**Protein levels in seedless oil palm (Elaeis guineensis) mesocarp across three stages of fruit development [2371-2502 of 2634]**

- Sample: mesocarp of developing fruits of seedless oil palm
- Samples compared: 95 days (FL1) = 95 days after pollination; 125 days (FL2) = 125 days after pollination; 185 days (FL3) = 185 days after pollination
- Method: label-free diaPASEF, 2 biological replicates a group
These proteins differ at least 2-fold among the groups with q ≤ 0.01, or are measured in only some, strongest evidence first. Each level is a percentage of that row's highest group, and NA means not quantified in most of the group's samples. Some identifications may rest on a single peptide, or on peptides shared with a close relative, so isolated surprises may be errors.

{"gene_or_accession": "ncbi_105059290", "protein_name": "XP_010940839.1 syntaxin-52", "95 days (FL1)": 44, "125 days (FL2)": 67, "185 days (FL3)": 100}
{"gene_or_accession": "ncbi_105033669", "protein_name": "XP_010906860.1 transcription initiation factor TFIID subunit 5 isoform X1", "95 days (FL1)": 100, "125 days (FL2)": 57, "185 days (FL3)": 42}
{"gene_or_accession": "ncbi_105039410", "protein_name": "XP_029118658.1 photosynthetic NDH subunit of subcomplex B 3, chloroplastic isoform X1", "95 days (FL1)": 100, "125 days (FL2)": 46, "185 days (FL3)": "NA"}
{"gene_or_accession": "ncbi_105056319", "protein_name": "XP_010936779.1 5-oxoprolinase", "95 days (FL1)": 49, "125 days (FL2)": 94, "185 days (FL3)": 100}
{"gene_or_accession": "ncbi_105036092", "protein_name": "XP_010910133.1 putative cis-zeatin O-glucosyltransferase", "95 days (FL1)": "NA", "125 days (FL2)": 100, "185 days (FL3)": 45}
{"gene_or_accession": "ncbi_105041289", "protein_name": "XP_010916494.1 GTPase activating protein 1", "95 days (FL1)": 39, "125 days (FL2)": 85, "185 days (FL3)": 100}
{"gene_or_accession": "ncbi_105056151", "protein_name": "XP_010936551.1 mannose-1-phosphate guanyltransferase alpha", "95 days (FL1)": 100, "125 days (FL2)": 45, "185 days (FL3)": 68}
{"gene_or_accession": "ncbi_105057444", "protein_name": "XP_010938353.1 60S ribosomal protein L19-3", "95 days (FL1)": 100, "125 days (FL2)": 48, "185 days (FL3)": 59}
{"gene_or_accession": "ncbi_105032309", "protein_name": "XP_010905021.1 translation initiation factor IF3-2, chloroplastic isoform X1", "95 days (FL1)": 73, "125 days (FL2)": 100, "185 days (FL3)": 42}
{"gene_or_accession": "ncbi_105057593", "protein_name": "XP_010938544.1 protein transport protein SEC31 homolog B", "95 days (FL1)": 46, "125 days (FL2)": 85, "185 days (FL3)": 100}
{"gene_or_accession": "ncbi_105056427", "protein_name": "XP_010936921.1 glycine-rich domain-containing protein 1", "95 days (FL1)": "NA", "125 days (FL2)": 47, "185 days (FL3)": 100}
{"gene_or_accession": "ncbi_105056784", "protein_name": "XP_010937394.1 phospho-2-dehydro-3-deoxyheptonate aldolase 1, chloroplastic", "95 days (FL1)": 45, "125 days (FL2)": 42, "185 days (FL3)": 100}
{"gene_or_accession": "ncbi_105053594", "protein_name": "XP_010933128.1 ubiquitin-conjugating enzyme E2 4", "95 days (FL1)": 45, "125 days (FL2)": 64, "185 days (FL3)": 100}
{"gene_or_accession": "ncbi_105055984", "protein_name": "XP_010936337.1 40S ribosomal protein S15", "95 days (FL1)": 87, "125 days (FL2)": 100, "185 days (FL3)": 45}
{"gene_or_accession": "ncbi_105044377", "protein_name": "XP_010920555.1 golgin candidate 5 isoform X1", "95 days (FL1)": 46, "125 days (FL2)": 100, "185 days (FL3)": 99}
{"gene_or_accession": "ncbi_105056384", "protein_name": "XP_010936863.1 purple acid phosphatase 3", "95 days (FL1)": 100, "125 days (FL2)": 45, "185 days (FL3)": 42}
{"gene_or_accession": "ncbi_105056794", "protein_name": "XP_010937408.1 protein EXORDIUM", "95 days (FL1)": 100, "125 days (FL2)": 54, "185 days (FL3)": 42}
{"gene_or_accession": "ncbi_105059867", "protein_name": "XP_010941651.1 glycine cleavage system H protein 2, mitochondrial", "95 days (FL1)": 100, "125 days (FL2)": 42, "185 days (FL3)": 57}
{"gene_or_accession": "ncbi_105046024", "protein_name": "XP_010922803.2 uncharacterized protein LOC105046024", "95 days (FL1)": "NA", "125 days (FL2)": 43, "185 days (FL3)": 100}
{"gene_or_accession": "ncbi_105034396", "protein_name": "XP_010907841.1 protein MODIFIER OF SNC1 11", "95 days (FL1)": 100, "125 days (FL2)": 45, "185 days (FL3)": 39}
{"gene_or_accession": "ncbi_105053068", "protein_name": "XP_019709012.1 exocyst complex component EXO70B1", "95 days (FL1)": "NA", "125 days (FL2)": 41, "185 days (FL3)": 100}
{"gene_or_accession": "ncbi_105043493", "protein_name": "XP_019705681.1 trihelix transcription factor GTL1 isoform X1", "95 days (FL1)": 100, "125 days (FL2)": 79, "185 days (FL3)": 45}
{"gene_or_accession": "ncbi_105060481", "protein_name": "XP_010942504.1 ADP-ribosylation factor GTPase-activating protein AGD12", "95 days (FL1)": 100, "125 days (FL2)": 41, "185 days (FL3)": 51}
{"gene_or_accession": "ncbi_105053168", "protein_name": "XP_010932529.1 LOW QUALITY PROTEIN: nicastrin", "95 days (FL1)": 41, "125 days (FL2)": 69, "185 days (FL3)": 100}
{"gene_or_accession": "ncbi_105054487", "protein_name": "XP_010934314.3 LOW QUALITY PROTEIN: exportin-4-like", "95 days (FL1)": "NA", "125 days (FL2)": 49, "185 days (FL3)": 100}
{"gene_or_accession": "ncbi_105045748", "protein_name": "XP_010922431.1 UDP-glucuronic acid decarboxylase 1", "95 days (FL1)": 49, "125 days (FL2)": 43, "185 days (FL3)": 100}
{"gene_or_accession": "ncbi_105036465", "protein_name": "XP_010910532.1 probable amidase At4g34880", "95 days (FL1)": 44, "125 days (FL2)": 64, "185 days (FL3)": 100}
{"gene_or_accession": "ncbi_105047108", "protein_name": "XP_010924219.1 HD domain-containing protein 2 isoform X1", "95 days (FL1)": 46, "125 days (FL2)": 62, "185 days (FL3)": 100}
{"gene_or_accession": "ncbi_105036817", "protein_name": "XP_010910854.1 mitochondrial carnitine/acylcarnitine carrier-like protein isoform X1", "95 days (FL1)": 49, "125 days (FL2)": 49, "185 days (FL3)": 100}
{"gene_or_accession": "ncbi_105039073", "protein_name": "XP_010913364.1 threonine--tRNA ligase, mitochondrial 1", "95 days (FL1)": 49, "125 days (FL2)": 91, "185 days (FL3)": 100}
{"gene_or_accession": "ncbi_105035895", "protein_name": "XP_010909909.2 pentatricopeptide repeat-containing protein At1g55890, mitochondrial", "95 days (FL1)": "NA", "125 days (FL2)": 49, "185 days (FL3)": 100}
{"gene_or_accession": "ncbi_105060524", "protein_name": "XP_010942580.2 DNA-directed RNA polymerases I and III subunit rpac1", "95 days (FL1)": 100, "125 days (FL2)": 57, "185 days (FL3)": 43}
{"gene_or_accession": "ncbi_105052988", "protein_name": "XP_010932280.1 ALBINO3-like protein 1, chloroplastic", "95 days (FL1)": 44, "125 days (FL2)": 44, "185 days (FL3)": 100}
{"gene_or_accession": "ncbi_105051679", "protein_name": "XP_010930518.1 uncharacterized protein LOC105051679 isoform X1", "95 days (FL1)": "NA", "125 days (FL2)": 46, "185 days (FL3)": 100}
{"gene_or_accession": "ncbi_105054223", "protein_name": "XP_010933997.1 protein EARLY FLOWERING 5", "95 days (FL1)": 100, "125 days (FL2)": 74, "185 days (FL3)": 48}
{"gene_or_accession": "ncbi_105047287", "protein_name": "XP_010924450.1 glucan endo-1,3-beta-glucosidase 13", "95 days (FL1)": 100, "125 days (FL2)": 44, "185 days (FL3)": 64}
{"gene_or_accession": "ncbi_105032063", "protein_name": "XP_010904707.1 COP9 signalosome complex subunit 2", "95 days (FL1)": 42, "125 days (FL2)": 56, "185 days (FL3)": 100}
{"gene_or_accession": "ncbi_105060457", "protein_name": "XP_010942477.1 exocyst complex component SEC8 isoform X1", "95 days (FL1)": 46, "125 days (FL2)": 81, "185 days (FL3)": 100}
{"gene_or_accession": "ncbi_105044706", "protein_name": "XP_010920994.1 uncharacterized protein LOC105044706", "95 days (FL1)": 52, "125 days (FL2)": 44, "185 days (FL3)": 100}
{"gene_or_accession": "ncbi_105045473", "protein_name": "XP_010922073.1 dual specificity protein phosphatase 12", "95 days (FL1)": 51, "125 days (FL2)": 46, "185 days (FL3)": 100}
{"gene_or_accession": "ncbi_105038253", "protein_name": "XP_010912299.1 40S ribosomal protein S25", "95 days (FL1)": 100, "125 days (FL2)": 58, "185 days (FL3)": 47}
{"gene_or_accession": "ncbi_105041232", "protein_name": "XP_010916406.1 mannose-6-phosphate isomerase 2", "95 days (FL1)": 100, "125 days (FL2)": 49, "185 days (FL3)": 88}
{"gene_or_accession": "ncbi_105057346", "protein_name": "XP_010938253.1 ATP-dependent Clp protease proteolytic subunit 5, chloroplastic", "95 days (FL1)": 68, "125 days (FL2)": 47, "185 days (FL3)": 100}
{"gene_or_accession": "ncbi_105053923", "protein_name": "XP_010933564.1 expansin-like B1", "95 days (FL1)": 100, "125 days (FL2)": 46, "185 days (FL3)": 47}
{"gene_or_accession": "ncbi_105048833", "protein_name": "XP_010926595.2 uncharacterized protein LOC105048833, partial", "95 days (FL1)": "NA", "125 days (FL2)": 43, "185 days (FL3)": 100}
{"gene_or_accession": "ncbi_105055383", "protein_name": "XP_010935472.1 60S ribosomal protein L23A", "95 days (FL1)": 100, "125 days (FL2)": 49, "185 days (FL3)": 50}
{"gene_or_accession": "ncbi_105045365", "protein_name": "XP_010921927.1 chaperone protein dnaJ 15", "95 days (FL1)": 47, "125 days (FL2)": 74, "185 days (FL3)": 100}
{"gene_or_accession": "ncbi_105040431", "protein_name": "XP_010915247.1 transmembrane 9 superfamily member 7", "95 days (FL1)": 43, "125 days (FL2)": 100, "185 days (FL3)": 87}
{"gene_or_accession": "ncbi_105043784", "protein_name": "XP_029120001.1 mediator of RNA polymerase II transcription subunit 31 isoform X1", "95 days (FL1)": 100, "125 days (FL2)": 45, "185 days (FL3)": 60}
{"gene_or_accession": "ncbi_105049207", "protein_name": "XP_010927080.1 glycine cleavage system H protein 2, mitochondrial", "95 days (FL1)": 100, "125 days (FL2)": 86, "185 days (FL3)": 42}
{"gene_or_accession": "ncbi_105038529", "protein_name": "XP_010912667.1 cleft lip and palate transmembrane protein 1 homolog", "95 days (FL1)": 42, "125 days (FL2)": 100, "185 days (FL3)": 71}
{"gene_or_accession": "ncbi_105032074", "protein_name": "XP_010904719.1 alpha-L-arabinofuranosidase 1", "95 days (FL1)": 100, "125 days (FL2)": 52, "185 days (FL3)": 44}
{"gene_or_accession": "ncbi_105053395", "protein_name": "XP_010932825.1 60S ribosomal protein L34", "95 days (FL1)": 100, "125 days (FL2)": 49, "185 days (FL3)": 75}
{"gene_or_accession": "ncbi_105033498", "protein_name": "XP_010906630.1 DEAD-box ATP-dependent RNA helicase 53", "95 days (FL1)": 47, "125 days (FL2)": 100, "185 days (FL3)": 65}
{"gene_or_accession": "ncbi_105040841", "protein_name": "XP_010915858.1 cyclin-dependent kinase F-1", "95 days (FL1)": 45, "125 days (FL2)": 100, "185 days (FL3)": 89}
{"gene_or_accession": "ncbi_105048600", "protein_name": "XP_010926248.1 apoptotic chromatin condensation inducer in the nucleus isoform X1", "95 days (FL1)": 100, "125 days (FL2)": 62, "185 days (FL3)": 45}
{"gene_or_accession": "ncbi_105050561", "protein_name": "XP_010928945.1 zinc finger CCCH domain-containing protein 36", "95 days (FL1)": "NA", "125 days (FL2)": 48, "185 days (FL3)": 100}
{"gene_or_accession": "ncbi_105043208", "protein_name": "XP_010918969.2 D-ribulose kinase isoform X1", "95 days (FL1)": 55, "125 days (FL2)": 100, "185 days (FL3)": 44}
{"gene_or_accession": "ncbi_105044492", "protein_name": "XP_029120250.1 protein-tyrosine-phosphatase MKP1 isoform X1", "95 days (FL1)": 77, "125 days (FL2)": 100, "185 days (FL3)": 42}
{"gene_or_accession": "ncbi_105052668", "protein_name": "XP_010931871.1 cytochrome P450 71A9", "95 days (FL1)": 50, "125 days (FL2)": 100, "185 days (FL3)": "NA"}
{"gene_or_accession": "ncbi_105047732", "protein_name": "XP_010925091.1 aldehyde dehydrogenase family 2 member C4", "95 days (FL1)": 41, "125 days (FL2)": 48, "185 days (FL3)": 100}
{"gene_or_accession": "ncbi_105043303", "protein_name": "XP_019705735.1 mechanosensitive ion channel protein 1, mitochondrial", "95 days (FL1)": 54, "125 days (FL2)": 45, "185 days (FL3)": 100}
{"gene_or_accession": "ncbi_105032768", "protein_name": "XP_010905633.1 caffeoylshikimate esterase", "95 days (FL1)": 46, "125 days (FL2)": 100, "185 days (FL3)": "NA"}
{"gene_or_accession": "ncbi_105040130", "protein_name": "XP_010914821.1 nuclear pore complex protein NUP98A isoform X1", "95 days (FL1)": 100, "125 days (FL2)": 67, "185 days (FL3)": 48}
{"gene_or_accession": "ncbi_105034802", "protein_name": "XP_010908399.1 poly(ADP-ribose) glycohydrolase 1", "95 days (FL1)": "NA", "125 days (FL2)": 48, "185 days (FL3)": 100}
{"gene_or_accession": "ncbi_105054478", "protein_name": "XP_019710987.1 5-formyltetrahydrofolate cyclo-ligase, mitochondrial isoform X1", "95 days (FL1)": 100, "125 days (FL2)": 92, "185 days (FL3)": 46}
{"gene_or_accession": "ncbi_105045329", "protein_name": "XP_010921868.1 anion exchange protein 3 isoform X1", "95 days (FL1)": 100, "125 days (FL2)": 41, "185 days (FL3)": 52}
{"gene_or_accession": "ncbi_105041665", "protein_name": "XP_010916943.1 LRR receptor kinase BAK1", "95 days (FL1)": 98, "125 days (FL2)": 100, "185 days (FL3)": 43}
{"gene_or_accession": "ncbi_105060806", "protein_name": "XP_010942945.1 S-adenosyl-L-methionine-dependent tRNA 4-demethylwyosine synthase", "95 days (FL1)": 45, "125 days (FL2)": 68, "185 days (FL3)": 100}
{"gene_or_accession": "ncbi_105041280", "protein_name": "XP_010916480.1 citrate synthase, glyoxysomal", "95 days (FL1)": 51, "125 days (FL2)": 49, "185 days (FL3)": 100}
{"gene_or_accession": "ncbi_105043992", "protein_name": "XP_010920055.1 protein NRT1/ PTR FAMILY 8.3 isoform X1", "95 days (FL1)": 100, "125 days (FL2)": 49, "185 days (FL3)": 52}
{"gene_or_accession": "ncbi_105061473", "protein_name": "XP_010943828.1 N-carbamoylputrescine amidase", "95 days (FL1)": 45, "125 days (FL2)": 54, "185 days (FL3)": 100}
{"gene_or_accession": "ncbi_105045385", "protein_name": "XP_010921949.1 mitogen-activated protein kinase 15", "95 days (FL1)": "NA", "125 days (FL2)": 41, "185 days (FL3)": 100}
{"gene_or_accession": "ncbi_105044496", "protein_name": "XP_010920723.1 glutelin type-D 1", "95 days (FL1)": 86, "125 days (FL2)": 100, "185 days (FL3)": 49}
{"gene_or_accession": "ncbi_105033414", "protein_name": "XP_010906509.1 photosystem II 10 kDa polypeptide, chloroplastic", "95 days (FL1)": 100, "125 days (FL2)": 42, "185 days (FL3)": "NA"}
{"gene_or_accession": "ncbi_105044571", "protein_name": "XP_010920808.1 ERBB-3 BINDING PROTEIN 1 isoform X1", "95 days (FL1)": 100, "125 days (FL2)": 94, "185 days (FL3)": 49}
{"gene_or_accession": "ncbi_105056279", "protein_name": "XP_010936720.1 inorganic pyrophosphatase TTM2", "95 days (FL1)": 45, "125 days (FL2)": 54, "185 days (FL3)": 100}
{"gene_or_accession": "ncbi_105053516", "protein_name": "XP_010933014.1 syntaxin-22", "95 days (FL1)": 46, "125 days (FL2)": 78, "185 days (FL3)": 100}
{"gene_or_accession": "ncbi_105034554", "protein_name": "XP_029117499.1 ubiquitin-fold modifier-conjugating enzyme 1 isoform X1", "95 days (FL1)": 71, "125 days (FL2)": 48, "185 days (FL3)": 100}
{"gene_or_accession": "ncbi_105039780", "protein_name": "XP_010914349.1 probable indole-3-acetic acid-amido synthetase GH3.6", "95 days (FL1)": 43, "125 days (FL2)": 58, "185 days (FL3)": 100}
{"gene_or_accession": "ncbi_105042170", "protein_name": "XP_010917587.1 PRA1 family protein F2", "95 days (FL1)": "NA", "125 days (FL2)": 46, "185 days (FL3)": 100}
{"gene_or_accession": "ncbi_105047611", "protein_name": "XP_010924910.1 30S ribosomal protein S6 alpha, chloroplastic", "95 days (FL1)": 100, "125 days (FL2)": 64, "185 days (FL3)": 50}
{"gene_or_accession": "ncbi_105050320", "protein_name": "XP_010928588.1 AP-1 complex subunit gamma-2 isoform X1", "95 days (FL1)": 50, "125 days (FL2)": 43, "185 days (FL3)": 100}
{"gene_or_accession": "ncbi_105040877", "protein_name": "XP_010915919.1 60S ribosomal protein L27-3", "95 days (FL1)": 100, "125 days (FL2)": 47, "185 days (FL3)": 70}
{"gene_or_accession": "ncbi_105049096", "protein_name": "XP_010926954.1 serine/threonine-protein phosphatase 6 regulatory subunit 3", "95 days (FL1)": 100, "125 days (FL2)": 67, "185 days (FL3)": 47}
{"gene_or_accession": "ncbi_105060567", "protein_name": "XP_010942642.1 ras-related protein Rab5A isoform X1", "95 days (FL1)": 43, "125 days (FL2)": 45, "185 days (FL3)": 100}
{"gene_or_accession": "ncbi_105033214", "protein_name": "XP_010906216.1 protein transport protein Sec61 subunit alpha", "95 days (FL1)": 68, "125 days (FL2)": 46, "185 days (FL3)": 100}
{"gene_or_accession": "ncbi_105054657", "protein_name": "XP_010934531.1 uncharacterized protein LOC105054657", "95 days (FL1)": 45, "125 days (FL2)": 51, "185 days (FL3)": 100}
{"gene_or_accession": "ncbi_105060043", "protein_name": "XP_010941928.1 protein DA1-related 1 isoform X1", "95 days (FL1)": 46, "125 days (FL2)": 98, "185 days (FL3)": 100}
{"gene_or_accession": "ncbi_105051961", "protein_name": "XP_010930924.1 uncharacterized protein LOC105051961", "95 days (FL1)": 100, "125 days (FL2)": 46, "185 days (FL3)": 63}
{"gene_or_accession": "ncbi_105035316", "protein_name": "XP_010909150.1 50S ribosomal protein L4, chloroplastic", "95 days (FL1)": 100, "125 days (FL2)": 48, "185 days (FL3)": 54}
{"gene_or_accession": "ncbi_105032763", "protein_name": "XP_019701988.1 uncharacterized protein LOC105032763 isoform X1", "95 days (FL1)": 50, "125 days (FL2)": 43, "185 days (FL3)": 100}
{"gene_or_accession": "ncbi_105046609", "protein_name": "XP_010923554.1 mediator of RNA polymerase II transcription subunit 25 isoform X1", "95 days (FL1)": 100, "125 days (FL2)": 62, "185 days (FL3)": 44}
{"gene_or_accession": "ncbi_105044178", "protein_name": "XP_019705393.1 uncharacterized protein LOC105044178", "95 days (FL1)": "NA", "125 days (FL2)": 42, "185 days (FL3)": 100}
{"gene_or_accession": "ncbi_105050426", "protein_name": "XP_010928734.1 YTH domain-containing protein ECT4", "95 days (FL1)": 100, "125 days (FL2)": 72, "185 days (FL3)": 45}
{"gene_or_accession": "ncbi_105032325", "protein_name": "XP_010905043.1 serine carboxypeptidase II-2", "95 days (FL1)": 100, "125 days (FL2)": 63, "185 days (FL3)": 46}
{"gene_or_accession": "ncbi_105036863", "protein_name": "XP_010910889.1 uncharacterized protein LOC105036863, partial", "95 days (FL1)": 77, "125 days (FL2)": 100, "185 days (FL3)": 46}
{"gene_or_accession": "ncbi_105054982", "protein_name": "XP_010934966.1 uncharacterized protein LOC105054982 isoform X1", "95 days (FL1)": 73, "125 days (FL2)": 100, "185 days (FL3)": 47}
{"gene_or_accession": "ncbi_105053214", "protein_name": "XP_010932604.1 protein CURVATURE THYLAKOID 1A, chloroplastic", "95 days (FL1)": 100, "125 days (FL2)": 60, "185 days (FL3)": 44}
{"gene_or_accession": "ncbi_105033753", "protein_name": "XP_010906963.1 probable calcium-binding protein CML48", "95 days (FL1)": 48, "125 days (FL2)": 62, "185 days (FL3)": 100}
{"gene_or_accession": "ncbi_105058412", "protein_name": "XP_010939638.1 LIN1-like protein isoform X1", "95 days (FL1)": 100, "125 days (FL2)": 49, "185 days (FL3)": 42}
{"gene_or_accession": "ncbi_105052727", "protein_name": "XP_010931954.1 RNA-binding protein Y14A", "95 days (FL1)": 100, "125 days (FL2)": 50, "185 days (FL3)": 48}
{"gene_or_accession": "ncbi_105060016", "protein_name": "XP_010941870.1 CCG-binding protein 1", "95 days (FL1)": 100, "125 days (FL2)": 42, "185 days (FL3)": "NA"}
{"gene_or_accession": "ncbi_105060389", "protein_name": "XP_010942365.1 uncharacterized protein LOC105060389 isoform X1", "95 days (FL1)": 100, "125 days (FL2)": 48, "185 days (FL3)": 48}
{"gene_or_accession": "ncbi_105038003", "protein_name": "XP_010911966.1 transcription factor VIP1", "95 days (FL1)": 100, "125 days (FL2)": 45, "185 days (FL3)": 58}
{"gene_or_accession": "ncbi_105057065", "protein_name": "XP_029123944.1 LOW QUALITY PROTEIN: pre-mRNA-splicing factor SYF1", "95 days (FL1)": 100, "125 days (FL2)": 67, "185 days (FL3)": 46}
{"gene_or_accession": "ncbi_105043104", "protein_name": "XP_010918827.1 rubisco accumulation factor 1, chloroplastic", "95 days (FL1)": 45, "125 days (FL2)": 100, "185 days (FL3)": 47}
{"gene_or_accession": "ncbi_105040137", "protein_name": "XP_010914839.1 50S ribosomal protein L18, chloroplastic", "95 days (FL1)": 100, "125 days (FL2)": 68, "185 days (FL3)": 49}
{"gene_or_accession": "ncbi_105049205", "protein_name": "XP_010927076.1 ubiquitin carboxyl-terminal hydrolase 2", "95 days (FL1)": 66, "125 days (FL2)": 100, "185 days (FL3)": 42}
{"gene_or_accession": "ncbi_105049345", "protein_name": "XP_029121602.1 coatomer subunit beta-1", "95 days (FL1)": "NA", "125 days (FL2)": 46, "185 days (FL3)": 100}
{"gene_or_accession": "ncbi_105044212", "protein_name": "XP_010920336.1 desumoylating isopeptidase 1", "95 days (FL1)": 58, "125 days (FL2)": 44, "185 days (FL3)": 100}
{"gene_or_accession": "ncbi_105046882", "protein_name": "XP_010923930.1 protein LHCP TRANSLOCATION DEFECT", "95 days (FL1)": 100, "125 days (FL2)": 70, "185 days (FL3)": 47}
{"gene_or_accession": "ncbi_105056419", "protein_name": "XP_010936906.1 transcription initiation factor TFIID subunit 9", "95 days (FL1)": 100, "125 days (FL2)": 66, "185 days (FL3)": 45}
{"gene_or_accession": "ncbi_105043223", "protein_name": "XP_019705293.2 uncharacterized protein LOC105043223", "95 days (FL1)": 44, "125 days (FL2)": 88, "185 days (FL3)": 100}
{"gene_or_accession": "ncbi_105059481", "protein_name": "XP_029116161.1 uncharacterized protein LOC105059481 isoform X1", "95 days (FL1)": "NA", "125 days (FL2)": 45, "185 days (FL3)": 100}
{"gene_or_accession": "ncbi_105034872", "protein_name": "XP_010908492.1 uncharacterized protein LOC105034872 isoform X1", "95 days (FL1)": 87, "125 days (FL2)": 47, "185 days (FL3)": 100}
{"gene_or_accession": "ncbi_105059489", "protein_name": "XP_010941094.1 proteasome subunit beta type-4 isoform X1", "95 days (FL1)": 43, "125 days (FL2)": 88, "185 days (FL3)": 100}
{"gene_or_accession": "ncbi_105042755", "protein_name": "XP_010918373.1 protein ELC-like", "95 days (FL1)": 49, "125 days (FL2)": 77, "185 days (FL3)": 100}
{"gene_or_accession": "ncbi_105050666", "protein_name": "XP_010929083.1 anthocyanidin 3-O-glucosyltransferase 2", "95 days (FL1)": 100, "125 days (FL2)": 72, "185 days (FL3)": 49}
{"gene_or_accession": "ncbi_105055246", "protein_name": "XP_010935317.1 alpha-1,3-mannosyl-glycoprotein 2-beta-N-acetylglucosaminyltransferase isoform X1", "95 days (FL1)": 61, "125 days (FL2)": 46, "185 days (FL3)": 100}
{"gene_or_accession": "ncbi_105035680", "protein_name": "XP_029117854.1 octanoyltransferase LIP2, mitochondrial isoform X1", "95 days (FL1)": "NA", "125 days (FL2)": 46, "185 days (FL3)": 100}
{"gene_or_accession": "ncbi_105053922", "protein_name": "XP_010933602.1 ATP-dependent Clp protease proteolytic subunit-related protein 1, chloroplastic", "95 days (FL1)": 43, "125 days (FL2)": 66, "185 days (FL3)": 100}
{"gene_or_accession": "ncbi_105046840", "protein_name": "XP_010923878.1 methionine aminopeptidase 1B, chloroplastic", "95 days (FL1)": 100, "125 days (FL2)": 48, "185 days (FL3)": 57}
{"gene_or_accession": "ncbi_105053938", "protein_name": "XP_010933585.1 50S ribosomal protein L19-2, chloroplastic", "95 days (FL1)": 100, "125 days (FL2)": 52, "185 days (FL3)": 47}
{"gene_or_accession": "ncbi_105039607", "protein_name": "XP_010914117.1 uncharacterized protein LOC105039607", "95 days (FL1)": 48, "125 days (FL2)": 60, "185 days (FL3)": 100}
{"gene_or_accession": "ncbi_105038866", "protein_name": "XP_010913086.1 ras GTPase-activating protein-binding protein 1", "95 days (FL1)": 100, "125 days (FL2)": 98, "185 days (FL3)": 50}
{"gene_or_accession": "ncbi_105057564", "protein_name": "XP_010938507.1 serine carboxypeptidase II-3 isoform X1", "95 days (FL1)": 72, "125 days (FL2)": 100, "185 days (FL3)": 47}
{"gene_or_accession": "ncbi_105048122", "protein_name": "XP_010925628.1 multiprotein-bridging factor 1b", "95 days (FL1)": 100, "125 days (FL2)": 70, "185 days (FL3)": 47}
{"gene_or_accession": "ncbi_105042572", "protein_name": "XP_010918160.1 UDP-glucose 4-epimerase GEPI48", "95 days (FL1)": 42, "125 days (FL2)": 59, "185 days (FL3)": 100}
{"gene_or_accession": "ncbi_105039154", "protein_name": "XP_010913485.1 peroxidase 63", "95 days (FL1)": 100, "125 days (FL2)": 47, "185 days (FL3)": 59}
{"gene_or_accession": "ncbi_105051761", "protein_name": "XP_010930655.1 2-oxoisovalerate dehydrogenase subunit alpha 2, mitochondrial isoform X1", "95 days (FL1)": 44, "125 days (FL2)": 73, "185 days (FL3)": 100}
{"gene_or_accession": "ncbi_105053205", "protein_name": "XP_010932591.1 uncharacterized protein LOC105053205 isoform X1", "95 days (FL1)": "NA", "125 days (FL2)": 43, "185 days (FL3)": 100}